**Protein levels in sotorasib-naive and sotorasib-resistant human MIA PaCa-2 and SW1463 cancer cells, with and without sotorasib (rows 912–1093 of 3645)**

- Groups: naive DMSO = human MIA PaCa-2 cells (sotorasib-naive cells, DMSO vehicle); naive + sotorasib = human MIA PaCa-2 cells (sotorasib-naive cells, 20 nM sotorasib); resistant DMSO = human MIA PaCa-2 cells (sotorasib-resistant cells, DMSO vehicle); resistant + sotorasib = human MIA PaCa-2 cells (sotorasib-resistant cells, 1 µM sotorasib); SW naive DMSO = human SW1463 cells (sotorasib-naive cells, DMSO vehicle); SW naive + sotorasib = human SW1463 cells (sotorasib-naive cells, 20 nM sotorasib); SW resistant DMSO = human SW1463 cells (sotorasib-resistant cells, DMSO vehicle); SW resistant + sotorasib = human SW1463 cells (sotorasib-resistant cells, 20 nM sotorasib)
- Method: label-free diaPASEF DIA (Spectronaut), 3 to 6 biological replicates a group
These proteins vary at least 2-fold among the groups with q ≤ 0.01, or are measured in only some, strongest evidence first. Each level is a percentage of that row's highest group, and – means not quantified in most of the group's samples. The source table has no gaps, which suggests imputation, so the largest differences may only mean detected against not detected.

Gene,Name,naive DMSO,naive + sotorasib,resistant DMSO,resistant + sotorasib,SW naive DMSO,SW naive + sotorasib,SW resistant DMSO,SW resistant + sotorasib
RND3,Rho-related GTP-binding protein RhoE,16,20,15,22,88,62,100,84
BNIP2,BCL2/adenovirus E1B 19 kDa protein-interacting protein 2,94,100,94,83,25,24,25,30
PSME1,Proteasome activator complex subunit 1,21,50,30,55,82,98,100,74
CHPF,Chondroitin sulfate synthase 2,20,37,28,100,21,23,21,28
PHYH,phytanoyl-CoA dioxygenase,26,67,26,100,19,18,20,20
SMARCA2,SWI/SNF-related matrix-associated actin-dependent regulator of chromatin subfamily A member 2,29,33,27,32,100,77,92,96
KIF23,Kinesin-like protein KIF23,86,46,100,40,25,24,24,27
DTD1,D-aminoacyl-tRNA deacylase 1,11,15,11,12,43,100,39,34
FLVCR1,Choline/ethanolamine transporter FLVCR1,100,35,95,34,22,19,17,20
CHMP2B,Charged multivesicular body protein 2b,19,27,20,35,61,100,75,74
HEPH,Hephaestin,23,23,25,27,100,65,70,95
NAGS,"N-acetylglutamate synthase, mitochondrial",17,23,17,24,100,53,87,69
LAMA5,Laminin subunit alpha-5,27,35,26,48,55,67,77,100
PACS1,Phosphofurin acidic cluster sorting protein 1,28,84,32,100,14,20,19,18
COX17,Cytochrome c oxidase copper chaperone,11,10,14,10,32,100,37,27
RAB4B,Ras-related protein Rab-4B,27,38,30,57,100,84,94,92
MGME1,Mitochondrial genome maintenance exonuclease 1,21,15,22,15,47,100,42,41
SHCBP1,SHC SH2 domain-binding protein 1,100,36,99,35,22,25,21,22
CYP2J2,Cytochrome P450 2J2,19,20,19,22,100,41,88,88
ADD1,Alpha-adducin,15,17,17,20,84,100,75,73
DAB2,Disabled homolog 2,25,28,26,30,78,60,100,75
DTNB,Dystrobrevin beta,47,68,49,100,23,30,33,31
CDCA2,Cell division cycle-associated protein 2,100,24,78,26,21,19,18,21
SLC52A2,"Solute carrier family 52, riboflavin transporter, member 2",34,21,31,24,97,95,100,98
ME3,"NADP-dependent malic enzyme, mitochondrial",20,21,19,21,88,44,81,100
FCGRT,IgG receptor FcRn large subunit p51,25,29,24,31,67,90,60,100
RAB11FIP5,RAB11 family interacting protein 5,65,40,100,52,20,28,22,20
PBK,Lymphokine-activated killer T-cell-originated protein kinase,100,42,75,26,22,16,20,19
TNFRSF1A,Tumor necrosis factor receptor superfamily member 1A,89,36,100,42,7,9,5,10
DOCK6,Dedicator of cytokinesis protein 6,24,41,27,48,77,63,93,100
DGKA,Diacylglycerol kinase alpha,25,21,25,24,60,54,91,100
NKRF,NFKB repressing factor,98,63,100,54,24,19,22,22
ABCC2,ATP-binding cassette sub-family C member 2,30,49,42,100,19,21,20,20
TUBB4A,Tubulin beta-4A chain,66,86,70,100,18,32,28,23
NACC2,Nucleus accumbens-associated protein 2,83,97,77,100,24,28,17,21
CDC42BPG,Serine/threonine-protein kinase MRCK gamma,29,29,28,30,95,66,100,92
GFUS,GDP-L-fucose synthase,21,25,19,29,82,84,100,93
PSEN2,Presenilin-2,62,80,68,100,32,11,23,31
ERI1,3'-5' exoribonuclease 1,79,100,61,51,20,18,22,23
STMN1,Stathmin,58,75,100,78,18,33,26,16
LAMP1,Lysosome-associated membrane glycoprotein 1,13,12,12,18,27,100,35,38
THYN1,Thymocyte nuclear protein 1,16,18,17,17,43,100,37,41
GRTP1,Growth hormone-regulated TBC protein 1,14,16,18,16,54,38,63,100
MFSD1,Lysosomal dipeptide transporter MFSD1,27,22,27,24,100,85,64,78
APEX1,DNA repair nuclease/redox regulator APEX1,10,13,9,10,19,100,14,15
AMFR,E3 ubiquitin-protein ligase AMFR,100,59,76,61,29,23,25,32
TNS4,Tensin-4,14,16,14,17,42,24,100,40
ACAA1,"3-ketoacyl-CoA thiolase, peroxisomal",24,33,30,48,62,77,100,96
HSDL1,Inactive hydroxysteroid dehydrogenase-like protein 1,61,74,63,100,21,21,18,23
DLGAP4,Disks large-associated protein 4,21,25,21,24,52,82,100,52
ESD,S-formylglutathione hydrolase,27,36,21,32,88,100,62,85
GATA6,Transcription factor GATA-6,25,17,26,16,60,100,46,47
FYTTD1,UAP56-interacting factor,48,60,39,100,19,10,17,25
SMPDL3B,Acid sphingomyelinase-like phosphodiesterase 3b,24,22,25,23,76,64,100,95
NCEH1,Neutral cholesterol ester hydrolase 1,85,52,91,100,17,17,17,17
PLA2G15,Lysosomal phospholipase A and acyltransferase,79,64,67,100,12,61,18,18
MOSPD1,Motile sperm domain-containing protein 1,8,12,8,100,9,7,8,10
VAPA,Vesicle-associated membrane protein-associated protein A,94,71,100,83,24,23,29,27
SH3BP1,SH3 domain-binding protein 1,21,20,20,20,100,58,96,97
NHERF1,Na(+)/H(+) exchange regulatory cofactor NHE-RF1,19,15,22,16,39,100,45,31
ADAM9,Disintegrin and metalloproteinase domain-containing protein 9,81,67,83,100,23,29,36,27
ISG15,Ubiquitin-like protein ISG15,24,59,30,100,16,32,28,30
DHX38,Pre-mRNA-splicing factor ATP-dependent RNA helicase PRP16,95,100,97,91,37,33,33,36
ADH1C,Alcohol dehydrogenase 1C,6,6,6,6,20,28,56,100
RHBDD2,Rhomboid domain-containing protein 2,47,65,49,100,18,12,19,20
FBXO2,F-box only protein 2,11,49,13,100,18,22,25,32
OBSL1,Obscurin-like protein 1,26,60,28,100,18,19,18,19
ALDH4A1,"Delta-1-pyrroline-5-carboxylate dehydrogenase, mitochondrial",21,33,26,53,77,100,62,74
RBMS2,"RNA-binding motif, single-stranded-interacting protein 2",77,80,100,69,20,16,21,30
TATDN1,Deoxyribonuclease TATDN1,25,26,26,26,92,90,98,100
RPIA,Ribose-5-phosphate isomerase,17,13,22,12,36,100,39,30
RNASEH2B,Ribonuclease H2 subunit B,28,27,24,20,100,62,81,81
AMD1,S-adenosylmethionine decarboxylase proenzyme,100,29,64,15,14,12,16,13
TOR1AIP2,Torsin-1A-interacting protein 2,98,77,100,85,27,26,31,29
IFI35,Interferon-induced 35 kDa protein,18,51,23,58,65,100,74,72
ACKR3,Atypical chemokine receptor 3,11,44,66,100,7,15,12,9
AP2M1,AP-2 complex subunit mu,93,100,77,97,31,31,34,36
DIS3,Exosome complex exonuclease RRP44,36,34,33,30,98,78,95,100
PKP4,Plakophilin-4,45,65,82,100,27,29,29,29
RPS8,Small ribosomal subunit protein eS8,100,72,98,55,24,12,18,22
PEBP1,Phosphatidylethanolamine-binding protein 1,6,9,7,9,14,100,14,12
PRKAR2B,cAMP-dependent protein kinase type II-beta regulatory subunit,100,83,61,73,16,30,24,17
SLC25A5,ADP/ATP translocase 2,100,64,94,79,24,24,20,26
FBXO33,F-box only protein 33,100,50,54,30,28,16,26,25
ITM2B,Integral membrane protein 2B,18,26,14,25,57,85,61,100
CBX1,Chromobox protein homolog 1,50,35,65,34,9,100,7,11
MCUB,"Calcium uniporter regulatory subunit MCUb, mitochondrial",50,72,62,100,27,18,21,18
GPSM1,G protein signaling modulator 1,62,100,70,84,21,22,19,17
PLD2,Phospholipase D2,47,78,52,100,23,26,22,24
KNSTRN,Small kinetochore-associated protein,53,27,100,29,16,19,20,17
PTPRH,Receptor-type tyrosine-protein phosphatase H,24,22,25,24,53,57,60,100
IMMP2L,Mitochondrial inner membrane protease subunit 2,100,91,94,74,13,23,23,17
GAA,Lysosomal alpha-glucosidase,48,71,56,100,22,44,17,18
TSC22D2,TSC22 domain family protein 2,38,56,46,100,21,21,19,21
LNX2,Ligand of Numb protein X 2,17,17,17,21,57,43,58,100
C8orf82,UPF0598 protein C8orf82,22,27,23,34,56,100,74,75
GUCY2C,Guanylyl cyclase C,33,28,34,30,92,85,60,100
OGFOD3,2-oxoglutarate and iron-dependent oxygenase domain-containing protein 3,17,24,22,34,100,44,72,71
PNPLA6,Patatin-like phospholipase domain-containing protein 6,34,72,35,100,16,16,20,22
SUCLA2,"Succinate--CoA ligase [ADP-forming] subunit beta, mitochondrial",34,30,30,34,93,89,75,100
RPL18,Large ribosomal subunit protein eL18,100,79,97,68,20,13,16,22
ASPH,Aspartyl/asparaginyl beta-hydroxylase,31,27,31,40,98,78,97,100
TMX3,Protein disulfide-isomerase TMX3,100,83,96,90,26,32,30,30
SLC25A17,Peroxisomal membrane protein PMP34,73,85,64,100,21,15,15,16
CLN3,Battenin,44,60,26,100,13,13,12,14
NUDT19,Acyl-coenzyme A diphosphatase NUDT19,100,73,96,97,24,16,31,28
SLC5A3,Sodium/myo-inositol cotransporter,83,100,53,88,21,27,27,26
B3GNT9,"UDP-GlcNAc:betaGal beta-1,3-N-acetylglucosaminyltransferase 9",20,41,24,100,12,24,18,15
MANBA,Beta-mannosidase,9,15,9,18,20,100,18,20
PDZK1IP1,PDZK1-interacting protein 1,13,18,14,17,66,59,100,51
MSI2,RNA-binding protein Musashi homolog 2,29,39,27,37,100,52,84,92
SUPT4H1,Transcription elongation factor SPT4,95,77,100,72,24,28,28,28
MEAK7,MTOR-associated protein MEAK7,56,87,54,100,32,21,43,48
TMEM128,Transmembrane protein 128,12,8,11,7,100,16,33,68
HLTF,Helicase-like transcription factor,88,100,69,50,14,22,17,16
MUC1,Mucin-1,7,27,6,37,41,100,36,39
MAP1LC3B2/MAP1LC3B,Microtubule-associated protein 1 light chain 3 beta 2,74,60,73,100,9,41,21,26
CRYBG2,Crystallin beta-gamma domain containing 2,23,21,21,22,43,38,100,73
CHTF8,Chromosome transmission fidelity protein 8 homolog,23,25,29,17,100,47,54,72
BPNT1,"3'(2'),5'-bisphosphate nucleotidase 1",16,19,12,17,37,100,31,37
CA1,Carbonic anhydrase 1,5,4,6,5,7,100,11,10
UBE2T,Ubiquitin-conjugating enzyme E2 T,43,15,46,16,100,34,82,73
TUBA8,Tubulin alpha-8 chain,100,90,89,87,18,31,21,23
LAMB1,Laminin subunit beta-1,21,17,23,24,43,100,54,45
MLX,Max-like protein X,30,27,27,30,100,64,60,73
L1RE1,LINE-1 retrotransposable element ORF1 protein,34,100,32,90,25,26,21,25
PRDX2,Peroxiredoxin-2,8,12,8,16,21,100,20,23
DBNDD1,Dysbindin domain-containing protein 1,75,100,22,71,12,14,17,13
CUL4B,Cullin 4B,60,95,63,100,39,34,34,36
ALDH1A3,Retinaldehyde dehydrogenase 3,100,84,91,29,12,15,12,12
APOBEC3F,DNA dC->dU-editing enzyme APOBEC-3F,45,100,40,96,22,21,23,20
HDHD3,Haloacid dehalogenase-like hydrolase domain-containing protein 3,23,27,26,45,75,95,83,100
PLA2G4B,Cytosolic phospholipase A2 beta,14,16,15,17,38,100,40,37
TAF9B,Transcription initiation factor TFIID subunit 9B,71,63,100,39,12,8,14,13
ARMCX2,Armadillo repeat-containing X-linked protein 2,26,54,30,100,11,11,10,11
KIAA1217,Sickle tail protein homolog,30,26,29,27,72,91,100,74
SLC27A1,Long-chain fatty acid transport protein 1,19,46,19,100,12,16,16,12
CCDC134,Coiled-coil domain-containing protein 134,83,81,100,97,32,22,31,29
NCKIPSD,NCK-interacting protein with SH3 domain,27,33,31,24,84,58,100,99
EML1,Echinoderm microtubule-associated protein-like 1,30,95,34,100,27,27,29,23
MAP7D1,MAP7 domain-containing protein 1,83,97,87,100,23,29,28,22
PLEK2,Pleckstrin-2,27,27,28,30,97,65,93,100
GCNT3,"Beta-1,3-galactosyl-O-glycosyl-glycoprotein beta-1,6-N-acetylglucosaminyltransferase 3",28,25,27,26,59,33,98,100
EMG1,Ribosomal RNA small subunit methyltransferase NEP1,97,45,100,36,25,22,24,23
LHPP,Phospholysine phosphohistidine inorganic pyrophosphate phosphatase,22,33,22,30,98,98,67,100
CAB39L,Calcium-binding protein 39-like,32,33,30,34,65,83,77,100
ATAD3B,ATPase family AAA domain-containing protein 3B,100,61,100,72,22,23,23,27
PLK1,Serine/threonine-protein kinase PLK1,95,31,100,21,24,17,33,28
ECHDC1,Ethylmalonyl-CoA decarboxylase,30,35,27,38,100,75,78,89
NEXN,Nexilin,45,73,65,100,16,21,17,17
ZNF217,Zinc finger protein 217,87,79,100,77,16,21,20,17
RACGAP1,Rac GTPase-activating protein 1,83,37,100,33,30,21,31,30
XPNPEP2,Xaa-Pro aminopeptidase 2,22,24,21,22,44,100,38,38
TOR1AIP1,Torsin-1A-interacting protein 1,77,74,83,100,27,38,32,29
RAB5B,Ras-related protein Rab-5B,26,40,29,54,56,100,57,70
ODC1,Ornithine decarboxylase,27,11,25,15,64,24,100,76
OIP5,Protein Mis18-beta,85,25,100,24,20,15,28,24
TSPAN15,Tetraspanin-15,15,10,10,12,74,50,39,100
OGT,UDP-N-acetylglucosamine--peptide N-acetylglucosaminyltransferase 110 kDa subunit,100,63,94,63,37,32,38,40
CAPN1,Calpain-1 catalytic subunit,23,43,26,50,89,100,92,97
C6orf132,Uncharacterized protein C6orf132,18,19,17,22,34,32,100,37
PDK1,"[Pyruvate dehydrogenase (acetyl-transferring)] kinase isozyme 1, mitochondrial",20,29,31,44,100,59,88,90
H2AC4/H2AC25,Histone H2A type 1-B/E,86,36,100,33,12,35,20,22
ACADS,"Short-chain specific acyl-CoA dehydrogenase, mitochondrial",19,31,21,45,68,100,58,84
SLC38A5,Sodium-coupled neutral amino acid transporter 5,43,27,40,29,84,78,90,100
NMI,N-myc-interactor,21,48,22,66,83,100,93,88
FAM91A1,Protein FAM91A1,34,33,34,32,94,71,93,100
IMPA1,Inositol monophosphatase 1,18,23,17,22,49,100,56,53
NT5DC3,5'-nucleotidase domain-containing protein 3,28,22,30,39,76,62,89,100
PEPD,Xaa-Pro dipeptidase,11,19,11,20,35,100,26,30
PRKAG1,5'-AMP-activated protein kinase subunit gamma-1,36,39,33,37,100,84,74,92
B4GAT1,"Beta-1,4-glucuronyltransferase 1",27,32,29,29,77,100,72,81
VPS25,Vacuolar protein-sorting-associated protein 25,27,38,28,34,100,90,89,98
SEC23B,Protein transport protein Sec23B,24,21,23,19,100,78,91,99
WRN,Bifunctional 3'-5' exonuclease/ATP-dependent helicase WRN,70,64,100,50,27,28,27,24
DIRAS1,GTP-binding protein Di-Ras1,65,43,68,100,20,16,14,18
SLC25A35,Solute carrier family 25 member 35,16,98,24,100,10,12,10,10
IFIT1,Antiviral innate immune response effector IFIT1,27,88,27,100,18,23,20,21
IDNK,Probable gluconokinase,17,35,20,24,93,100,76,69
PCIF1,mRNA (2'-O-methyladenosine-N(6)-)-methyltransferase,35,37,31,27,100,69,77,83
CCDC43,Coiled-coil domain-containing protein 43,9,12,8,12,20,100,22,16
TOP3A,DNA topoisomerase 3-alpha,100,54,100,57,30,28,28,26